Title: Cytosolic proteome of wild-type and Tim8b-knockout human HEK293 cells with and without MG132

Human HEK293 cells, either wild type or lacking the mitochondrial intermembrane-space chaperone Tim8b (TIMM8B), were grown with or without MG132 and split into cytosolic and mitochondrial fractions. This page covers the cytosolic fraction. MG132 is a peptide aldehyde that blocks the proteasome, so proteins normally turned over quickly by ubiquitin-dependent degradation build up. Tim8b is a small TIM protein that the study links to assembly of cytochrome c oxidase (Complex IV).

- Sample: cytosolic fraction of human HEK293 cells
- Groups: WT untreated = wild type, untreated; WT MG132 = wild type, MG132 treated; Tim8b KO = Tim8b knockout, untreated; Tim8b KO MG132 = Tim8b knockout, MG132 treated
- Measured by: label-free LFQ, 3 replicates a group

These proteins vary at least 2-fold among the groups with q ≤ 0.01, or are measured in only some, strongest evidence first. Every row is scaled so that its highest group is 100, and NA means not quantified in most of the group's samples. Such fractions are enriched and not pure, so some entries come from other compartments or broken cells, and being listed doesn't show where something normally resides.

CTNNB1 (Catenin beta-1): WT untreated = 3, WT MG132 = 100, Tim8b KO = <1, Tim8b KO MG132 = 71; RNF187 (E3 ubiquitin-protein ligase RNF187): WT untreated = 9, WT MG132 = 83, Tim8b KO = 12, Tim8b KO MG132 = 100; AKIRIN2 (Akirin-2): WT untreated = 24, WT MG132 = 96, Tim8b KO = 26, Tim8b KO MG132 = 100; TSC22D3 (TSC22 domain family protein 3): WT untreated = 16, WT MG132 = 100, Tim8b KO = 22, Tim8b KO MG132 = 93; IFRD1 (Interferon-related developmental regulator 1): WT untreated = 29, WT MG132 = 100, Tim8b KO = 23, Tim8b KO MG132 = 89; BSG (Basigin): WT untreated = 18, WT MG132 = 45, Tim8b KO = NA, Tim8b KO MG132 = 100; ZMYND19 (Zinc finger MYND domain-containing protein 19): WT untreated = 26, WT MG132 = 100, Tim8b KO = 25, Tim8b KO MG132 = 74; MED10 (Mediator of RNA polymerase II transcription subunit 10): WT untreated = NA, WT MG132 = 100, Tim8b KO = 32, Tim8b KO MG132 = 52; PTOV1 (Prostate tumor-overexpressed gene 1 protein): WT untreated = 45, WT MG132 = 100, Tim8b KO = 36, Tim8b KO MG132 = 88; PJA2 (E3 ubiquitin-protein ligase Praja-2): WT untreated = 35, WT MG132 = 88, Tim8b KO = 38, Tim8b KO MG132 = 100; RABAC1 (Prenylated Rab acceptor protein 1): WT untreated = 29, WT MG132 = 100, Tim8b KO = 62, Tim8b KO MG132 = 85; UQCRH (Cytochrome b-c1 complex subunit 6, mitochondrial): WT untreated = 52, WT MG132 = 100, Tim8b KO = 44, Tim8b KO MG132 = 98; SQSTM1 (Sequestosome-1): WT untreated = 90, WT MG132 = 40, Tim8b KO = 100, Tim8b KO MG132 = 49; ZFAND5 (AN1-type zinc finger protein 5): WT untreated = 48, WT MG132 = 100, Tim8b KO = 29, Tim8b KO MG132 = 58; CTNNA1 (Catenin alpha-1): WT untreated = 54, WT MG132 = 100, Tim8b KO = 48, Tim8b KO MG132 = 89; ZWINT (Outer kinetochore KNL1 complex subunit ZWINT): WT untreated = 56, WT MG132 = 100, Tim8b KO = 43, Tim8b KO MG132 = 100; ARC (Activity-regulated cytoskeleton-associated protein): WT untreated = 33, WT MG132 = 100, Tim8b KO = NA, Tim8b KO MG132 = 56; ATP1A1 (Sodium/potassium-transporting ATPase subunit alpha-1): WT untreated = 41, WT MG132 = 100, Tim8b KO = 37, Tim8b KO MG132 = 99; PUDP (Pseudouridine-5'-phosphatase): WT untreated = 53, WT MG132 = 44, Tim8b KO = 98, Tim8b KO MG132 = 100; SDF4 (45 kDa calcium-binding protein): WT untreated = 58, WT MG132 = 100, Tim8b KO = 42, Tim8b KO MG132 = 76; GNAS (Guanine nucleotide-binding protein G(s) subunit alpha isoforms short): WT untreated = 46, WT MG132 = 100, Tim8b KO = 48, Tim8b KO MG132 = 94; TAF7 (Transcription initiation factor TFIID subunit 7): WT untreated = 45, WT MG132 = 85, Tim8b KO = 50, Tim8b KO MG132 = 100; SLC25A5/SLC25A4 (ADP/ATP translocase 2): WT untreated = 100, WT MG132 = 51, Tim8b KO = 84, Tim8b KO MG132 = 47; CUEDC2 (CUE domain-containing protein 2): WT untreated = 46, WT MG132 = 100, Tim8b KO = 42, Tim8b KO MG132 = 79; GSTT2B/GSTT2 (Glutathione S-transferase theta-2B): WT untreated = 100, WT MG132 = 100, Tim8b KO = 65, Tim8b KO MG132 = 42; MLF2 (Myeloid leukemia factor 2): WT untreated = 100, WT MG132 = 63, Tim8b KO = 75, Tim8b KO MG132 = 46; RAC1 (Ras-related C3 botulinum toxin substrate 1): WT untreated = 100, WT MG132 = 74, Tim8b KO = 49, Tim8b KO MG132 = 45; SCML1 (Sex comb on midleg-like protein 1): WT untreated = 64, WT MG132 = 44, Tim8b KO = 100, Tim8b KO MG132 = 64; TRPC4AP (Short transient receptor potential channel 4-associated protein): WT untreated = 36, WT MG132 = 73, Tim8b KO = 44, Tim8b KO MG132 = 100.
EIF2AK1 (Eukaryotic translation initiation factor 2-alpha kinase 1): WT untreated = 45, WT MG132 = 100, Tim8b KO = 45, Tim8b KO MG132 = 81; ID4 (DNA-binding protein inhibitor ID-4): WT untreated = 46, WT MG132 = 100, Tim8b KO = 54, Tim8b KO MG132 = 89; TRIM11 (E3 ubiquitin-protein ligase TRIM11): WT untreated = 50, WT MG132 = 100, Tim8b KO = 45, Tim8b KO MG132 = 90; PARP4 (Protein mono-ADP-ribosyltransferase PARP4): WT untreated = 47, WT MG132 = 100, Tim8b KO = 44, Tim8b KO MG132 = 95; ETNK1 (Ethanolamine kinase 1): WT untreated = 50, WT MG132 = 100, Tim8b KO = 44, Tim8b KO MG132 = 67; ARID4B (AT-rich interactive domain-containing protein 4B): WT untreated = 61, WT MG132 = 100, Tim8b KO = 48, Tim8b KO MG132 = 96; UHRF1 (E3 ubiquitin-protein ligase UHRF1): WT untreated = 46, WT MG132 = 65, Tim8b KO = 61, Tim8b KO MG132 = 100; TIMM13 (Mitochondrial import inner membrane translocase subunit Tim13): WT untreated = 100, WT MG132 = 87, Tim8b KO = 74, Tim8b KO MG132 = 46; TCEAL4 (Transcription elongation factor A protein-like 4): WT untreated = 47, WT MG132 = 86, Tim8b KO = 75, Tim8b KO MG132 = 100; GAR1 (H/ACA ribonucleoprotein complex subunit 1): WT untreated = 49, WT MG132 = 76, Tim8b KO = 50, Tim8b KO MG132 = 100; MZT2A (Mitotic-spindle organizing protein 2A): WT untreated = 83, WT MG132 = 100, Tim8b KO = 50, Tim8b KO MG132 = 92.

The proteins highest in the MG132-treated groups of both genotypes, including beta-catenin, TSC22D3, RNF187, AKIRIN2 and ZFAND5, are short-lived proteasome substrates that are well known to accumulate when the proteasome is blocked. Sequestosome-1 (p62) is lower in the treated cytosol, which may reflect its move into insoluble aggregates rather than a loss of the protein. The knockout is a single engineered line, so differences between genotypes could partly reflect the clone.